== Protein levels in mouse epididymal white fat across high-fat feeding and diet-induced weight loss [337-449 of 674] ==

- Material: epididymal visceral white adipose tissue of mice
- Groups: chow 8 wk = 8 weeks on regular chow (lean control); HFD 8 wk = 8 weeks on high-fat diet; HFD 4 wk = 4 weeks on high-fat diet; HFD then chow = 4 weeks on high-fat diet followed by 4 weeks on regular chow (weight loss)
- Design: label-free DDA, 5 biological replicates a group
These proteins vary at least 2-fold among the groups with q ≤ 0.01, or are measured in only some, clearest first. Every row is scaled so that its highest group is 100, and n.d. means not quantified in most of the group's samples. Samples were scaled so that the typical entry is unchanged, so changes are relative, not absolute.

- Usp39, Ubiquitin carboxyl-terminal hydrolase 39  chow 8 wk = 23, HFD 8 wk = 73, HFD 4 wk = 38, HFD then chow = 100
- Itga1, Integrin alpha-1  chow 8 wk = 100, HFD 8 wk = 36, HFD 4 wk = 52, HFD then chow = 16
- Cdh5, Cadherin-5  chow 8 wk = 100, HFD 8 wk = n.d., HFD 4 wk = 64, HFD then chow = 12
- Ppm1a, Protein phosphatase 1A  chow 8 wk = 100, HFD 8 wk = 34, HFD 4 wk = 60, HFD then chow = 24
- Atp6v1h, V-type proton ATPase subunit H  chow 8 wk = 37, HFD 8 wk = 96, HFD 4 wk = 58, HFD then chow = 100
- Nsdhl, Sterol-4-alpha-carboxylate 3-dehydrogenase, decarboxylating  chow 8 wk = 85, HFD 8 wk = 31, HFD 4 wk = 100, HFD then chow = 27
- Ldha, L-lactate dehydrogenase A chain  chow 8 wk = 100, HFD 8 wk = 29, HFD 4 wk = 62, HFD then chow = 50
- Hbb-b1, Hemoglobin subunit beta-1  chow 8 wk = 100, HFD 8 wk = 36, HFD 4 wk = 85, HFD then chow = 23
- Slc25a1, Tricarboxylate transport protein, mitochondrial  chow 8 wk = 100, HFD 8 wk = 32, HFD 4 wk = 81, HFD then chow = 27
- Cox5b, Cytochrome c oxidase subunit 5B, mitochondrial  chow 8 wk = 100, HFD 8 wk = 19, HFD 4 wk = 66, HFD then chow = 20
- Dclk1, Serine/threonine-protein kinase DCLK1  chow 8 wk = 19, HFD 8 wk = 100, HFD 4 wk = 60, HFD then chow = 97
- Ncf4, Neutrophil cytosol factor 4  chow 8 wk = n.d., HFD 8 wk = 70, HFD 4 wk = 47, HFD then chow = 100
- Gpsm3, G-protein-signaling modulator 3  chow 8 wk = 24, HFD 8 wk = 100, HFD 4 wk = 47, HFD then chow = 80
- Osbpl8, Oxysterol-binding protein-related protein 8  chow 8 wk = 23, HFD 8 wk = 79, HFD 4 wk = 68, HFD then chow = 100
- Sfxn1, Sideroflexin-1  chow 8 wk = 100, HFD 8 wk = 25, HFD 4 wk = 33, HFD then chow = 24
- Ndufb4, NADH dehydrogenase [ubiquinone] 1 beta subcomplex subunit 4  chow 8 wk = 100, HFD 8 wk = 16, HFD 4 wk = 52, HFD then chow = 53
- Snx5, Sorting nexin-5  chow 8 wk = 27, HFD 8 wk = 91, HFD 4 wk = 38, HFD then chow = 100
- Ehhadh, Peroxisomal bifunctional enzyme  chow 8 wk = 100, HFD 8 wk = 32, HFD 4 wk = 40, HFD then chow = 26
- Pcbp2, Poly(rC)-binding protein 2  chow 8 wk = 100, HFD 8 wk = 33, HFD 4 wk = 50, HFD then chow = 23
- Atp5me, ATP synthase F(0) complex subunit e, mitochondrial  chow 8 wk = 100, HFD 8 wk = 15, HFD 4 wk = 25, HFD then chow = 51
- Gpat3, Glycerol-3-phosphate acyltransferase 3  chow 8 wk = 100, HFD 8 wk = 31, HFD 4 wk = 48, HFD then chow = 21
- Ndufa9, NADH dehydrogenase [ubiquinone] 1 alpha subcomplex subunit 9, mitochondrial  chow 8 wk = 100, HFD 8 wk = 28, HFD 4 wk = 37, HFD then chow = 40
- Basp1, Brain acid soluble protein 1  chow 8 wk = n.d., HFD 8 wk = 71, HFD 4 wk = 46, HFD then chow = 100
- Hagh, Hydroxyacylglutathione hydrolase, mitochondrial  chow 8 wk = 100, HFD 8 wk = 25, HFD 4 wk = 43, HFD then chow = 19
- Mtarc1, Mitochondrial amidoxime-reducing component 1  chow 8 wk = 100, HFD 8 wk = 14, HFD 4 wk = 24, HFD then chow = n.d.
- Aspn, Asporin  chow 8 wk = 30, HFD 8 wk = 100, HFD 4 wk = 39, HFD then chow = 96
- Kng1, Kininogen-1  chow 8 wk = 100, HFD 8 wk = 34, HFD 4 wk = 45, HFD then chow = 35
- Ptp4a2, Protein tyrosine phosphatase type IVA 2  chow 8 wk = 100, HFD 8 wk = 26, HFD 4 wk = 69, HFD then chow = 29
- Colec12, Collectin-12  chow 8 wk = 15, HFD 8 wk = 83, HFD 4 wk = 52, HFD then chow = 100
- Snx9, Sorting nexin-9  chow 8 wk = 26, HFD 8 wk = 100, HFD 4 wk = 93, HFD then chow = 100
- Slc25a4, ADP/ATP translocase 1  chow 8 wk = 100, HFD 8 wk = 51, HFD 4 wk = 46, HFD then chow = 36
- Plin2, Perilipin-2  chow 8 wk = 28, HFD 8 wk = 85, HFD 4 wk = 100, HFD then chow = 48
- Ugdh, UDP-glucose 6-dehydrogenase  chow 8 wk = 39, HFD 8 wk = 82, HFD 4 wk = 100, HFD then chow = 100
- P03977, Ig kappa chain V-III region 50S10.1  chow 8 wk = 29, HFD 8 wk = 100, HFD 4 wk = 31, HFD then chow = 39
- Rps6ka3, Ribosomal protein S6 kinase alpha-3  chow 8 wk = 100, HFD 8 wk = 25, HFD 4 wk = 45, HFD then chow = 25
- Itm2b, Integral membrane protein 2B  chow 8 wk = 20, HFD 8 wk = 73, HFD 4 wk = 70, HFD then chow = 100
- Gba1, Lysosomal acid glucosylceramidase  chow 8 wk = 31, HFD 8 wk = 100, HFD 4 wk = 47, HFD then chow = 79
- Lamp2, Lysosome-associated membrane glycoprotein 2  chow 8 wk = 40, HFD 8 wk = 100, HFD 4 wk = 77, HFD then chow = 94
- Aqp1, Aquaporin-1  chow 8 wk = 100, HFD 8 wk = 40, HFD 4 wk = 66, HFD then chow = 28
- Iars1, Isoleucine--tRNA ligase, cytoplasmic  chow 8 wk = 22, HFD 8 wk = 67, HFD 4 wk = 78, HFD then chow = 100
- Ncf1, Neutrophil cytosol factor 1  chow 8 wk = n.d., HFD 8 wk = 70, HFD 4 wk = 29, HFD then chow = 100
- Wdr11, WD repeat-containing protein 11  chow 8 wk = 19, HFD 8 wk = 100, HFD 4 wk = 22, HFD then chow = 72
- Atp1a2, Sodium/potassium-transporting ATPase subunit alpha-2  chow 8 wk = 100, HFD 8 wk = 20, HFD 4 wk = 50, HFD then chow = 50
- Msr1, Macrophage scavenger receptor types I and II  chow 8 wk = n.d., HFD 8 wk = 60, HFD 4 wk = 29, HFD then chow = 100
- Gapvd1, GTPase-activating protein and VPS9 domain-containing protein 1  chow 8 wk = 16, HFD 8 wk = 80, HFD 4 wk = 59, HFD then chow = 100
- Hsd17b8, (3R)-3-hydroxyacyl-CoA dehydrogenase  chow 8 wk = 100, HFD 8 wk = 18, HFD 4 wk = 76, HFD then chow = 19
- Sptbn1, Spectrin beta chain, non-erythrocytic 1  chow 8 wk = 100, HFD 8 wk = 43, HFD 4 wk = 74, HFD then chow = 39
- Ilvbl, 2-hydroxyacyl-CoA lyase 2  chow 8 wk = 22, HFD 8 wk = 100, HFD 4 wk = 48, HFD then chow = 72
- Ddt, D-dopachrome decarboxylase  chow 8 wk = 100, HFD 8 wk = 44, HFD 4 wk = 40, HFD then chow = 31
- Eif4a2, Eukaryotic initiation factor 4A-II  chow 8 wk = 100, HFD 8 wk = 25, HFD 4 wk = 51, HFD then chow = 46
- Lrrfip1, Leucine-rich repeat flightless-interacting protein 1  chow 8 wk = 17, HFD 8 wk = 69, HFD 4 wk = 53, HFD then chow = 100
- Pfn1, Profilin-1  chow 8 wk = 41, HFD 8 wk = 100, HFD 4 wk = 74, HFD then chow = 94
- Wdr1, WD repeat-containing protein 1  chow 8 wk = 31, HFD 8 wk = 91, HFD 4 wk = 74, HFD then chow = 100
- Rbm8a, RNA-binding protein 8A  chow 8 wk = 15, HFD 8 wk = 60, HFD 4 wk = 34, HFD then chow = 100
- Gatd3, Glutamine amidotransferase-like class 1 domain-containing protein 3, mitochondrial  chow 8 wk = 100, HFD 8 wk = 34, HFD 4 wk = 58, HFD then chow = 38
- Serpinf2, Alpha-2-antiplasmin  chow 8 wk = 100, HFD 8 wk = 43, HFD 4 wk = 50, HFD then chow = 31
- Serpina1e, Alpha-1-antitrypsin 1-5  chow 8 wk = 100, HFD 8 wk = 55, HFD 4 wk = 67, HFD then chow = 25
- Rpl22l1, Ribosomal protein eL22-like 1  chow 8 wk = 18, HFD 8 wk = 100, HFD 4 wk = 64, HFD then chow = 60
- Acp1, Low molecular weight phosphotyrosine protein phosphatase  chow 8 wk = 100, HFD 8 wk = 29, HFD 4 wk = 66, HFD then chow = 60
- Mme, Neprilysin  chow 8 wk = 100, HFD 8 wk = n.d., HFD 4 wk = 17, HFD then chow = n.d.
- Hebp1, Heme-binding protein 1  chow 8 wk = 100, HFD 8 wk = 47, HFD 4 wk = 65, HFD then chow = 34
- Lgals1, Galectin-1  chow 8 wk = 100, HFD 8 wk = 22, HFD 4 wk = 62, HFD then chow = 53
- Bpnt1, 3'(2'),5'-bisphosphate nucleotidase 1  chow 8 wk = 100, HFD 8 wk = 19, HFD 4 wk = 28, HFD then chow = 36
- Tmsb10, Thymosin beta-10  chow 8 wk = 25, HFD 8 wk = 100, HFD 4 wk = 69, HFD then chow = 100
- Cyth4, Cytohesin-4  chow 8 wk = n.d., HFD 8 wk = 92, HFD 4 wk = 39, HFD then chow = 100
- Serpina1d, Alpha-1-antitrypsin 1-4  chow 8 wk = 100, HFD 8 wk = 53, HFD 4 wk = 57, HFD then chow = 37
- Sdhc, Succinate dehydrogenase cytochrome b560 subunit, mitochondrial  chow 8 wk = 100, HFD 8 wk = 26, HFD 4 wk = 42, HFD then chow = 26
- Pfas, Phosphoribosylformylglycinamidine synthase  chow 8 wk = 23, HFD 8 wk = 74, HFD 4 wk = 72, HFD then chow = 100
- Parva, Alpha-parvin  chow 8 wk = 100, HFD 8 wk = 54, HFD 4 wk = 62, HFD then chow = 38
- Aup1, Lipid droplet-regulating VLDL assembly factor AUP1  chow 8 wk = 19, HFD 8 wk = 100, HFD 4 wk = 69, HFD then chow = 55
- Ca2, Carbonic anhydrase 2  chow 8 wk = 100, HFD 8 wk = 41, HFD 4 wk = 92, HFD then chow = 23
- Pon2, Serum paraoxonase/arylesterase 2  chow 8 wk = 100, HFD 8 wk = 31, HFD 4 wk = 50, HFD then chow = 34
- Cav2, Caveolin-2  chow 8 wk = 100, HFD 8 wk = 21, HFD 4 wk = 83, HFD then chow = 26
- Ca5b, Carbonic anhydrase 5B, mitochondrial  chow 8 wk = 100, HFD 8 wk = 31, HFD 4 wk = 50, HFD then chow = 27
- Flna, Filamin-A  chow 8 wk = 42, HFD 8 wk = 77, HFD 4 wk = 66, HFD then chow = 100
- Hibadh, 3-hydroxyisobutyrate dehydrogenase, mitochondrial  chow 8 wk = 100, HFD 8 wk = 26, HFD 4 wk = 55, HFD then chow = 26
- Pitpna, Phosphatidylinositol transfer protein alpha isoform  chow 8 wk = 41, HFD 8 wk = 78, HFD 4 wk = 72, HFD then chow = 100
- Dgat1, Diacylglycerol O-acyltransferase 1  chow 8 wk = 100, HFD 8 wk = 35, HFD 4 wk = 72, HFD then chow = 28
- Efhd2, EF-hand domain-containing protein D2  chow 8 wk = 28, HFD 8 wk = 92, HFD 4 wk = 56, HFD then chow = 100
- Tmem43, Transmembrane protein 43  chow 8 wk = 100, HFD 8 wk = 40, HFD 4 wk = 55, HFD then chow = 57
- Pzp, Pregnancy zone protein  chow 8 wk = 100, HFD 8 wk = 52, HFD 4 wk = 78, HFD then chow = 32
- Ddx21, Nucleolar RNA helicase 2  chow 8 wk = 23, HFD 8 wk = 93, HFD 4 wk = 66, HFD then chow = 100
- Fabp4, Fatty acid-binding protein, adipocyte  chow 8 wk = 100, HFD 8 wk = 56, HFD 4 wk = 70, HFD then chow = 37
- Dnajb11, DnaJ homolog subfamily B member 11  chow 8 wk = 36, HFD 8 wk = 82, HFD 4 wk = 65, HFD then chow = 100
- L3hypdh, Trans-L-3-hydroxyproline dehydratase  chow 8 wk = 100, HFD 8 wk = 35, HFD 4 wk = 47, HFD then chow = 24
- Prkcd, Protein kinase C delta type  chow 8 wk = 29, HFD 8 wk = 89, HFD 4 wk = 39, HFD then chow = 100
- Actr2, Actin-related protein 2  chow 8 wk = 37, HFD 8 wk = 100, HFD 4 wk = 96, HFD then chow = 93
- Tdrd7, Tudor domain-containing protein 7  chow 8 wk = 100, HFD 8 wk = 32, HFD 4 wk = 65, HFD then chow = 28
- Sh3gl1, Endophilin-A2  chow 8 wk = 24, HFD 8 wk = 100, HFD 4 wk = 66, HFD then chow = 83
- Ppp1r21, Protein phosphatase 1 regulatory subunit 21  chow 8 wk = 18, HFD 8 wk = 100, HFD 4 wk = 58, HFD then chow = 65
- Hexa, Beta-hexosaminidase subunit alpha  chow 8 wk = 25, HFD 8 wk = 54, HFD 4 wk = 79, HFD then chow = 100
- Sucla2, Succinate--CoA ligase [ADP-forming] subunit beta, mitochondrial  chow 8 wk = 100, HFD 8 wk = 39, HFD 4 wk = 58, HFD then chow = 25
- Mdh1, Malate dehydrogenase, cytoplasmic  chow 8 wk = 100, HFD 8 wk = 54, HFD 4 wk = 60, HFD then chow = 43
- Tpt1, Translationally-controlled tumor protein  chow 8 wk = 100, HFD 8 wk = 44, HFD 4 wk = 93, HFD then chow = 45
- Itga7, Integrin alpha-7  chow 8 wk = 100, HFD 8 wk = 45, HFD 4 wk = 75, HFD then chow = 29
- Tbl2, Transducin beta-like protein 2  chow 8 wk = 100, HFD 8 wk = 21, HFD 4 wk = 51, HFD then chow = 38
- H6pd, GDH/6PGL endoplasmic bifunctional protein  chow 8 wk = 100, HFD 8 wk = 39, HFD 4 wk = 56, HFD then chow = 46
- Dhrs7, Dehydrogenase/reductase SDR family member 7  chow 8 wk = 100, HFD 8 wk = 23, HFD 4 wk = 46, HFD then chow = 29
- Comtd1, Catechol O-methyltransferase domain-containing protein 1  chow 8 wk = 27, HFD 8 wk = 100, HFD 4 wk = 55, HFD then chow = 83
- Serpina3m, Serine protease inhibitor A3M  chow 8 wk = 100, HFD 8 wk = 45, HFD 4 wk = 34, HFD then chow = 22
- Aebp1, Adipocyte enhancer-binding protein 1  chow 8 wk = 25, HFD 8 wk = 100, HFD 4 wk = 45, HFD then chow = 78
- Pts, 6-pyruvoyl tetrahydrobiopterin synthase  chow 8 wk = 100, HFD 8 wk = 24, HFD 4 wk = 29, HFD then chow = 33
- Asah1, Acid ceramidase  chow 8 wk = 34, HFD 8 wk = 98, HFD 4 wk = 74, HFD then chow = 100
- Saa4, Serum amyloid A-4 protein  chow 8 wk = 100, HFD 8 wk = 32, HFD 4 wk = 78, HFD then chow = n.d.
- Serpinb6, Serpin B6  chow 8 wk = 35, HFD 8 wk = 100, HFD 4 wk = 59, HFD then chow = 96
- Ppp1r12c, Protein phosphatase 1 regulatory subunit 12C  chow 8 wk = 22, HFD 8 wk = 62, HFD 4 wk = 73, HFD then chow = 100
- Eps15, Epidermal growth factor receptor substrate 15  chow 8 wk = 34, HFD 8 wk = 100, HFD 4 wk = 70, HFD then chow = 84
- Epb41l2, Band 4.1-like protein 2  chow 8 wk = 100, HFD 8 wk = 40, HFD 4 wk = 69, HFD then chow = 42
- Ddi2, Protein DDI1 homolog 2  chow 8 wk = 23, HFD 8 wk = 81, HFD 4 wk = 68, HFD then chow = 100
- Tnks1bp1, 182 kDa tankyrase-1-binding protein  chow 8 wk = 100, HFD 8 wk = 40, HFD 4 wk = 70, HFD then chow = 23
- Acot7, Cytosolic acyl coenzyme A thioester hydrolase  chow 8 wk = 33, HFD 8 wk = 74, HFD 4 wk = 57, HFD then chow = 100
- Sec16a, Protein transport protein Sec16A  chow 8 wk = 22, HFD 8 wk = 100, HFD 4 wk = 59, HFD then chow = 84
- Lrrc20, Leucine-rich repeat-containing protein 20  chow 8 wk = n.d., HFD 8 wk = n.d., HFD 4 wk = 26, HFD then chow = 100